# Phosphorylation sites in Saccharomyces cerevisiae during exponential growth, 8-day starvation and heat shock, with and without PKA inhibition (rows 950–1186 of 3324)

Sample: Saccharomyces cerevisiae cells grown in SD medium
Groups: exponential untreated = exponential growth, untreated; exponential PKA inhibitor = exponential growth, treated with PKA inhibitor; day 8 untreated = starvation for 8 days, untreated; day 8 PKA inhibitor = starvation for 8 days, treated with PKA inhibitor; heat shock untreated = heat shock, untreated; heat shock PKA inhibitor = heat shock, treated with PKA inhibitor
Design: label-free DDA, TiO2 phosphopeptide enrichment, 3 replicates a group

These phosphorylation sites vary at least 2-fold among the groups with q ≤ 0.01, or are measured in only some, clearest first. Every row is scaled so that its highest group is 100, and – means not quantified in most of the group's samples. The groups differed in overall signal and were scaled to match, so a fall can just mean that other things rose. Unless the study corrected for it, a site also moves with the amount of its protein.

gene	residue	protein id	name	exponential untreated	exponential PKA inhibitor	day 8 untreated	day 8 PKA inhibitor	heat shock untreated	heat shock PKA inhibitor
NUP145	S667	P49687	Nucleoporin NUP145	100	85	25	20	71	82
SST2	S592	P11972	Protein SST2	100	76	–	–	4	–
BYE1	S216	P36106	Transcription factor BYE1	16	11	79	100	30	60
CRN1	S454	Q06440	Coronin-like protein	82	64	13	38	59	100
LRS4	S230	Q04087	Monopolin complex subunit LRS4	100	51	–	10	31	29
BCY1	T131	P07278	cAMP-dependent protein kinase regulatory subunit	30	31	88	100	11	14
BUD22	S113	Q04347	Bud site selection protein 22	–	–	52	100	19	10
HBT1	S506	Q07653	Protein HBT1	–	–	40	100	–	16
REG1	S976	Q00816	Resistance to glucose repression protein 1	–	–	100	66	–	8
IMH1	S25	Q06704	Golgin IMH1	12	15	–	100	22	34
ABF1	S207	P14164	ARS-binding factor 1	–	–	100	92	11	25
TAX4	S13	P47030	Protein TAX4	–	–	60	100	10	–
RAV1	S1211	P47104	Regulator of V-ATPase in vacuolar membrane protein 1	77	51	11	48	92	100
VPS1	S599	P21576	Vacuolar protein sorting-associated protein 1	–	9	45	100	10	11
LAM6	T343	Q08001	Membrane-anchored lipid-binding protein LAM6	17	9	100	20	21	–
GIP2	S221	P40036	GLC7-interacting protein 2	17	50	22	100	18	54
PEA2	S230	P40091	Protein PEA2	87	100	18	19	55	34
NOP12	S184	Q08208	Nucleolar protein 12	100	82	18	26	96	86
YPT11	S82	P48559	GTP-binding protein YPT11	47	100	–	10	21	26
ASF1	S264	P32447	Histone chaperone ASF1	24	15	42	100	21	10
WTM2	T110	Q12206	Transcriptional modulator WTM2	–	–	100	96	–	8
KEL1	S67	P38853	Kelch repeat-containing protein 1	100	61	–	29	20	14
YRB2	S179	P40517	Ran-specific GTPase-activating protein 2	12	12	79	100	12	12
SPP381	S182	P38282	Pre-mRNA-splicing factor SPP381	–	9	13	–	45	100
MAK5	S678	P38112	ATP-dependent RNA helicase MAK5	33	49	24	15	100	75
UAF30	S218	Q08747	Upstream activation factor subunit UAF30	92	16	–	8	100	48
TPO3	T52	Q06451	Polyamine transporter 3	10	26	10	22	84	100
HAP4	S288	P14064	Transcriptional activator HAP4	21	–	100	22	11	–
SVL3	S551	Q03088	Styryl dye vacuolar localization protein 3	100	75	49	22	24	16
MDS3	S919	P53094	Negative regulator of sporulation MDS3	100	43	16	25	45	11
NOP7	T308	P53261	Pescadillo homolog	16	16	19	17	78	100
UBP1	S755	P25037	Ubiquitin carboxyl-terminal hydrolase 1	13	31	93	100	56	51
APM4	S180	Q99186	AP-2 complex subunit mu	100	76	–	–	36	12
DBP5	S28	P20449	ATP-dependent RNA helicase DBP5	13	22	99	100	31	34
YBR287W	S234	P38355	Uncharacterized transporter YBR287W	38	36	11	23	79	100
SEC9	T193	P40357	Protein transport protein SEC9	25	65	13	21	100	72
SPA2	S585	P23201	Protein SPA2	44	–	9	100	29	16
VNX1	S32	P42839	Low affinity vacuolar monovalent cation/H(+) antiporter	22	9	84	25	83	100
YKR018C	S246	P36114	IML2-like protein YKR018C	–	9	27	100	42	51
RMD8	S175	P43620	Sporulation protein RMD8	38	17	100	30	15	18
VRP1	S735	P37370	Verprolin	13	38	10	100	13	33
BUD3	S1110	P25558	Bud site selection protein 3	12	10	–	–	98	100
PKH2	S664	Q12236	Serine/threonine-protein kinase PKH2	–	–	100	61	8	–
YRO2	S299	P38079	Protein YRO2	18	23	100	17	26	18
RTS1	S264	P38903	Serine/threonine-protein phosphatase 2A 56 kDa regulatory subunit delta isoform	5	12	–	100	11	22
POP2	S39	P39008	Poly(A) ribonuclease POP2	100	95	9	21	26	27
WHI3	S36	P34761	Protein WHI3	13	9	100	16	10	7
PIN4	S653	P34217	RNA-binding protein PIN4	38	100	20	33	17	21
FAS2	S958	P19097	Fatty acid synthase subunit alpha	–	–	100	44	6	–
YPI1	S131	P43587	Type 1 phosphatases regulator YPI1	11	21	100	66	24	34
PFK26	S652	P40433	6-phosphofructo-2-kinase 1	–	10	100	54	–	–
CMK1	S420	P27466	Calcium/calmodulin-dependent protein kinase I	44	100	53	16	34	55
SOD1	S39	P00445	Superoxide dismutase [Cu-Zn]	14	16	100	26	33	57
BAP2	S4	P38084	Leu/Val/Ile amino-acid permease	100	47	–	–	18	11
AVO2	S333	Q04749	Target of rapamycin complex 2 subunit AVO2	–	47	18	100	65	76
YHR097C	T223	P38809	Uncharacterized protein YHR097C	9	11	–	–	72	100
PIB2	S97	P53191	Glutamine sensor PIB2	12	31	–	–	78	100
NRP1	S455	P32770	Putative RNA-binding protein involved in heterochromatin assembly	55	50	17	12	100	59
FUI1	S56	P38196	Uridine permease	100	35	–	–	71	11
ALR1	S19	Q08269	Magnesium transporter ALR1	100	71	11	20	–	58
DEF1	S260	P35732	RNA polymerase II degradation factor 1	17	20	100	63	30	34
SLA2	T296	P33338	Protein SLA2	42	69	83	12	100	62
GAC1	S389	P28006	Serine/threonine-protein phosphatase 1 regulatory subunit GAC1	–	–	–	100	9	29
BCY1	S130	P07278	cAMP-dependent protein kinase regulatory subunit	–	5	100	31	20	–
SIP2	S137	P34164	SNF1 protein kinase subunit beta-2	16	11	100	46	12	23
MYO5	S777	Q04439	Myosin-5	13	15	100	40	20	20
POG1	S168	P40473	Transcriptional activator POG1	27	20	21	100	13	12
SPP41	S563 and/or S564	P38904	Protein SPP41	8	–	100	22	9	–
YRO2	S297	P38079	Protein YRO2	10	16	100	34	37	47
NUD1	S419	P32336	Protein NUD1	10	12	100	40	7	–
MDS3	S1486	P53094	Negative regulator of sporulation MDS3	–	–	100	85	17	18
GTS1	T249	P40956	Protein GTS1	21	27	100	56	19	27
VPS27	T255	P40343	Vacuolar protein sorting-associated protein 27	–	–	100	66	–	7
TAT1	S84	P38085	Valine/tyrosine/tryptophan amino-acid permease 1	100	64	–	–	38	10
ATG19	S237	P35193	Autophagy-related protein 19	–	8	–	–	31	100
POL1	S170	P13382	DNA polymerase alpha catalytic subunit A	100	59	9	–	85	74
RNR2	S22	P09938	Ribonucleoside-diphosphate reductase small chain 1	13	8	100	31	13	10
GAL11	T793	P19659	Mediator of RNA polymerase II transcription subunit 15	51	37	76	7	100	23
LAM6	S58	Q08001	Membrane-anchored lipid-binding protein LAM6	58	100	14	31	22	23
IST2	T823	P38250	Increased sodium tolerance protein 2	–	7	71	100	19	24
MSO1	S102	P53604	Protein MSO1	–	–	–	100	9	26
YPT35	S65	P38815	Endosomal/vacuolar adapter protein YPT35	27	9	25	100	30	53
TIF4631	T179	P39935	Eukaryotic initiation factor 4F subunit p150	–	–	100	–	7	–
PXL1	S135	P36166	Paxillin-like protein 1	100	57	–	–	13	–
NUP2	S84	P32499	Nucleoporin NUP2	15	11	60	100	34	58
ESC1	S918	Q03661	Silent chromatin protein ESC1	11	–	100	65	42	64
SAC7	S37	P17121	GTPase-activating protein SAC7	66	100	12	41	40	41
EAF1	S969	Q06337	Chromatin modification-related protein EAF1	63	100	13	61	51	69
HOS4	S38	P40480	Protein HOS4	26	7	100	95	23	34
BOI2	S489	P39969	BEM1-interacting protein 2	100	21	–	12	15	13
YDL129W	S208	Q07555	Uncharacterized protein YDL129W	–	11	30	100	–	11
ESS1	S109	P22696	Peptidyl-prolyl cis-trans isomerase ESS1	–	–	100	20	11	13
SHS1	S545	Q07657	Seventh homolog of septin 1	76	100	9	38	86	36
SWI6	S149	P09959	Regulatory protein SWI6	100	54	–	–	24	9
MSS4	T222	P38994	Phosphatidylinositol 4-phosphate 5-kinase MSS4	28	31	8	100	68	85
CYK3	S209	Q07533	Cytokinesis protein 3	95	100	–	9	31	56
RDL1	S26	Q12305	Thiosulfate:glutathione sulfurtransferase	–	–	100	25	13	20
TMA46	S130	Q12000	Translation machinery-associated protein 46	12	17	–	–	100	46
PSK1	T610	P31374	Serine/threonine-protein kinase PSK1	–	–	100	7	–	–
SEG1	T675	Q04279	Eisosome protein SEG1	100	38	36	12	75	68
MDS3	T920	P53094	Negative regulator of sporulation MDS3	100	53	25	33	47	13
CAF20	S78	P12962	Cap-associated protein CAF20	40	53	4	20	100	64
YTA7	S941	P40340	ATPase histone chaperone YTA7	–	–	100	52	11	–
YNL234W	S96	P53857	Uncharacterized globin-like protein YNL234W	11	25	25	–	23	100
DDC1	S495	Q08949	DNA damage checkpoint protein 1	100	49	30	21	–	10
NAP1	T20	P25293	Nucleosome assembly protein	9	–	100	72	–	11
PKH3	S871	Q03306	Serine/threonine-protein kinase PKH3	–	–	100	57	–	13
RMT2	S181	Q03305	Protein arginine N-methyltransferase 2	27	47	9	5	100	86
RRP5	S187	Q05022	rRNA biogenesis protein RRP5	13	–	100	–	21	–
HAL5	S275	P38970	Serine/threonine-protein kinase HAL5	10	14	10	52	43	100
SUM1	S623	P46676	Suppressor of mar1-1 protein	100	65	16	34	49	52
BIR1	S524	P47134	Chromosomal passenger complex protein BIR1	98	100	–	–	18	17
SAM2	S236	P19358	S-adenosylmethionine synthase 2	–	12	100	27	25	24
KKQ8	S238	P36004	Probable serine/threonine-protein kinase KKQ8	26	21	44	100	39	13
RCK2	S187	P38623	Serine/threonine-protein kinase RCK2	–	12	100	–	96	54
MCM3	S779	P24279	DNA replication licensing factor MCM3	67	–	10	–	100	–
NUR1	S441	Q12066	Nuclear rim protein 1	11	40	–	19	52	100
GUT1	S96	P32190	Glycerol kinase	–	–	100	12	–	–
STE2	S385	D6VTK4	Pheromone alpha factor receptor	100	57	–	–	44	11
YMR196W	S1081	Q04336	Uncharacterized protein YMR196W	–	–	–	100	8	36
HOS3	S260	Q02959	Histone deacetylase HOS3	–	–	100	17	11	16
PDR16	S349	P53860	Phosphatidylinositol transfer protein PDR16	10	23	73	100	75	98
MAM3	T519	Q12296	Protein MAM3	14	10	100	19	14	14
PAL1	S14	Q05518	Protein PAL1	53	48	5	9	100	39
PAN1	S757	P32521	Actin cytoskeleton-regulatory complex protein PAN1	–	19	100	57	–	7
SIN3	S954	P22579	Transcriptional regulatory protein SIN3	–	80	57	100	15	15
SLG1	S353	P54867	Protein SLG1	100	72	–	–	23	20
CCC1	S52	P47818	Protein CCC1	63	59	14	–	100	55
ATR1	S5	P13090	Aminotriazole resistance protein	100	51	–	–	48	13
STE12	S226	P13574	Protein STE12	29	33	–	12	96	100
PDR5	S849	P33302	Pleiotropic ABC efflux transporter of multiple drugs	–	9	–	–	7	100
YEL1	S26	P34225	Guanine-nucleotide exchange factor YEL1	100	61	17	21	39	27
THO1	S22	P40040	Protein THO1	16	15	100	40	15	25
GSY1	S655	P23337	Glycogen [starch] synthase isoform 1	49	100	18	84	53	90
GDS1	S359	P41913	Protein GDS1	100	55	–	–	–	14
SDS24	S94	P38314	Protein SDS24	26	100	14	29	30	92
CUE5	S351	Q08412	Ubiquitin-binding protein CUE5	22	10	100	98	27	19
UTP14	S424	Q04500	U3 small nucleolar RNA-associated protein 14	80	97	22	19	100	35
CDC24	S729	P11433	Cell division control protein 24	100	46	–	–	13	25
TSL1	S155	P38427	Trehalose synthase complex regulatory subunit TSL1	7	51	70	69	40	100
DBP5	S86	P20449	ATP-dependent RNA helicase DBP5	10	10	10	100	20	39
RAS1	S268 and/or S271	P01119	Ras-like protein 1	100	91	–	31	15	15
PBP1	T193	P53297	PAB1-binding protein 1	100	39	10	20	97	–
SEG1	S63	Q04279	Eisosome protein SEG1	100	93	12	30	63	47
SAC3	S1181	P46674	Nuclear mRNA export protein SAC3	100	–	–	–	8	–
TDH3	Y253	P00359	Glyceraldehyde-3-phosphate dehydrogenase 3	–	–	12	100	–	–
VTC3	S589	Q02725	Vacuolar transporter chaperone 3 complex subunit 3	100	20	–	–	21	9
HBT1	S297	Q07653	Protein HBT1	–	–	–	100	–	7
FBA1	S56	P14540	Fructose-bisphosphate aldolase	10	14	30	87	100	41
INN1	S364	P53901	Ingression protein 1	55	92	4	27	37	100
GPT2	S664	P36148	Glycerol-3-phosphate O-acyltransferase 2	–	–	100	28	10	15
SLG1	S320 and/or S323	P54867	Protein SLG1	39	20	–	–	100	57
SCD5	S564	P34758	Protein SCD5	–	11	48	100	–	–
HCM1	T486	P25364	Forkhead transcription factor HCM1	100	34	–	–	11	10
SEC31	S988	P38968	Protein transport protein SEC31	100	100	–	–	17	–
PCK1	S330	P10963	Phosphoenolpyruvate carboxykinase (ATP)	–	–	100	12	–	–
YDR239C	S74	Q03780	Uncharacterized protein YDR239C	100	27	27	37	11	15
EDC3	S257	P39998	Enhancer of mRNA-decapping protein 3	50	100	20	41	11	22
YKL050C	S460	P35736	Uncharacterized protein YKL050C	–	–	14	100	–	–
TVP18	T153	Q04767	Golgi apparatus membrane protein TVP18	97	81	19	21	100	70
LTE1	S711	P07866	Guanine nucleotide exchange factor LTE1	–	100	–	–	18	13
UTP14	S423	Q04500	U3 small nucleolar RNA-associated protein 14	81	98	17	18	100	34
LAM5	S113	P43560	Membrane-anchored lipid-binding protein LAM5	78	100	16	88	68	61
SWA2	S264	Q06677	Auxilin-like clathrin uncoating factor SWA2	15	–	100	65	10	–
PIB2	S53	P53191	Glutamine sensor PIB2	61	50	9	22	100	56
IES1	S574	P43579	Ino eighty subunit 1	–	–	91	100	8	17
FMP42	S269	Q04991	Protein FMP42	100	34	–	–	27	14
HSP12	S24	P22943	12 kDa heat shock protein	14	33	56	100	40	57
CFD1	S291	P40558	Cytosolic Fe-S cluster assembly factor CFD1	17	16	47	100	12	23
MET2	S274	P08465	Homoserine O-acetyltransferase	–	–	100	8	–	–
SRC1	S79	Q03707	Inner nuclear membrane protein SRC1	100	–	19	26	7	–
PHM7	S787	Q12252	Phosphate metabolism protein 7	–	–	100	–	–	11
PAN1	T993	P32521	Actin cytoskeleton-regulatory complex protein PAN1	4	46	100	15	–	–
VHC1	S34	P38329	Vacuolar cation-chloride cotransporter 1	100	39	–	11	–	–
KIN1	S561	P13185	Serine/threonine protein kinase KIN1	–	–	100	48	9	15
MIG1	T371	P27705	Regulatory protein MIG1	31	39	100	15	49	56
PTK2	S69	P47116	Serine/threonine-protein kinase PTK2/STK2	13	31	49	100	8	21
YPK1	S51	P12688	Serine/threonine-protein kinase YPK1	–	–	–	23	7	100
ROM2	S383	P51862	RHO1 GDP-GTP exchange protein 2	28	–	100	13	13	–
VTA1	S269	Q06263	Vacuolar protein sorting-associated protein VTA1	–	–	100	48	10	15
PMU1	S111	P36069	Probable phosphoglycerate mutase PMU1	–	–	100	–	–	11
RGA2	S770	Q06407	Rho-type GTPase-activating protein 2	64	11	–	100	10	8
RIM15	S709	P43565	Serine/threonine-protein kinase RIM15	18	36	100	86	34	6
RTS1	T257	P38903	Serine/threonine-protein phosphatase 2A 56 kDa regulatory subunit delta isoform	100	54	10	14	35	–
ECM21	S519	P38167	Protein ECM21	–	–	100	10	–	–
NUP159	S940	P40477	Nucleoporin NUP159	76	64	21	30	100	74
UIP4	S140	Q08926	ULP1-interacting protein 4	17	28	36	100	18	42
STP4	S155	Q07351	Zinc finger protein STP4	31	75	22	100	11	–
YAK1	S127	P14680	Dual specificity protein kinase YAK1	19	–	49	100	35	–
MOB1	T85	P40484	DBF2 kinase activator protein MOB1	66	40	12	–	100	56
PIG2	S196	P40187	GSY2-interacting protein PIG2	–	–	22	100	11	15
YNL115C	S42	P53925	Uncharacterized vacuolar membrane protein YNL115C	–	–	14	100	12	18
SIP1	S181 and/or S182	P32578	SNF1 protein kinase subunit beta-1	–	–	12	100	–	–
SCD5	S57	P34758	Protein SCD5	–	–	100	23	–	7
TAX4	S158	P47030	Protein TAX4	21	100	11	88	–	–
HPC2	S307	Q01448	Histone promoter control protein 2	63	27	100	–	15	–
MVP1	S162	P40959	Sorting nexin MVP1	–	–	72	100	11	32
NAB6	S1057	Q03735	RNA-binding protein NAB6	–	82	17	30	35	100
VNX1	T29	P42839	Low affinity vacuolar monovalent cation/H(+) antiporter	–	9	100	100	50	71
CRP1	S271	P38845	Cruciform DNA-recognizing protein 1	–	11	44	100	–	–
RPN13	S140	O13563	26S proteasome regulatory subunit RPN13	31	29	100	21	28	16
NIS1	T127	P53939	Protein NIS1	73	100	–	17	85	67
IST2	S638	P38250	Increased sodium tolerance protein 2	–	–	9	100	–	–
NGR1	S524	P32831	Negative growth regulatory protein NGR1	8	11	100	–	12	12
CRN1	S567	Q06440	Coronin-like protein	20	19	56	100	14	15
CRP1	S351	P38845	Cruciform DNA-recognizing protein 1	–	–	25	100	11	13
TPO3	S55	Q06451	Polyamine transporter 3	12	29	11	26	87	100
VNX1	S121	P42839	Low affinity vacuolar monovalent cation/H(+) antiporter	6	15	60	100	25	–
KSP1	S1014	P38691	Serine/threonine-protein kinase KSP1	56	82	–	9	36	100
NUP2	S20	P32499	Nucleoporin NUP2	45	16	100	34	19	14
ULS1	S121	Q08562	ATP-dependent helicase ULS1	100	–	–	9	44	48
CCT3	S257	P39077	T-complex protein 1 subunit gamma	–	–	100	62	11	–
RTG3	S126	P38165	Retrograde regulation protein 3	26	100	23	51	11	30
RTN1	S206	Q04947	Reticulon-like protein 1	–	–	82	100	12	–
PAH1	S773	P32567	Phosphatidic acid phosphohydrolase 1	19	13	80	100	10	33
BFR2	S379	Q06631	Protein BFR2	100	89	40	20	96	57
TAT1	S80	P38085	Valine/tyrosine/tryptophan amino-acid permease 1	100	61	–	–	17	–
HEK2	S360	P38199	Heterogeneous nuclear rnp K-like protein 2	68	100	22	13	39	48
RAD23	S136	P32628	UV excision repair protein RAD23	23	100	–	–	8	–
ERG6	T373	P25087	Sterol 24-C-methyltransferase ERG6	–	–	100	31	15	16
RET2	S328	P43621	Coatomer subunit delta	–	–	100	17	–	–
UBX7	S352	P38349	UBX domain-containing protein 7	15	100	–	39	54	36
RPG1	S220	P38249	Eukaryotic translation initiation factor 3 subunit A	–	–	100	14	–	–
HSP30	T291	P25619	30 kDa heat shock protein	–	–	11	100	–	–
NSG2	S90	P53898	Protein NSG2	72	45	70	100	15	29
KIC1	S735	P38692	Serine/threonine-protein kinase KIC1	19	22	15	38	81	100
YPK2	S101	P18961	Serine/threonine-protein kinase YPK2/YKR2	21	14	–	100	–	–
HBT1	S41	Q07653	Protein HBT1	18	41	16	100	18	49
ATG13	S428	Q06628	Autophagy-related protein 13	100	63	15	22	42	–
MTC5	T929	Q03897	Maintenance of telomere capping protein 5	–	–	–	16	11	100
STB2	S594	P46679	Protein STB2	12	12	100	83	24	46
SRF1	S45	Q12516	Regulator of phospholipase D SRF1	97	70	26	21	100	81
MCM10	S66	P32354	Minichromosome maintenance protein 10	100	51	11	63	64	27
NOC2	S166	P39744	Nucleolar complex protein 2	43	23	79	17	100	48
YBR287W	S231	P38355	Uncharacterized transporter YBR287W	–	100	12	–	78	78
NAB6	T550	Q03735	RNA-binding protein NAB6	–	–	65	100	–	14
UBP10	S315	P53874	Ubiquitin carboxyl-terminal hydrolase 10	–	–	100	45	10	–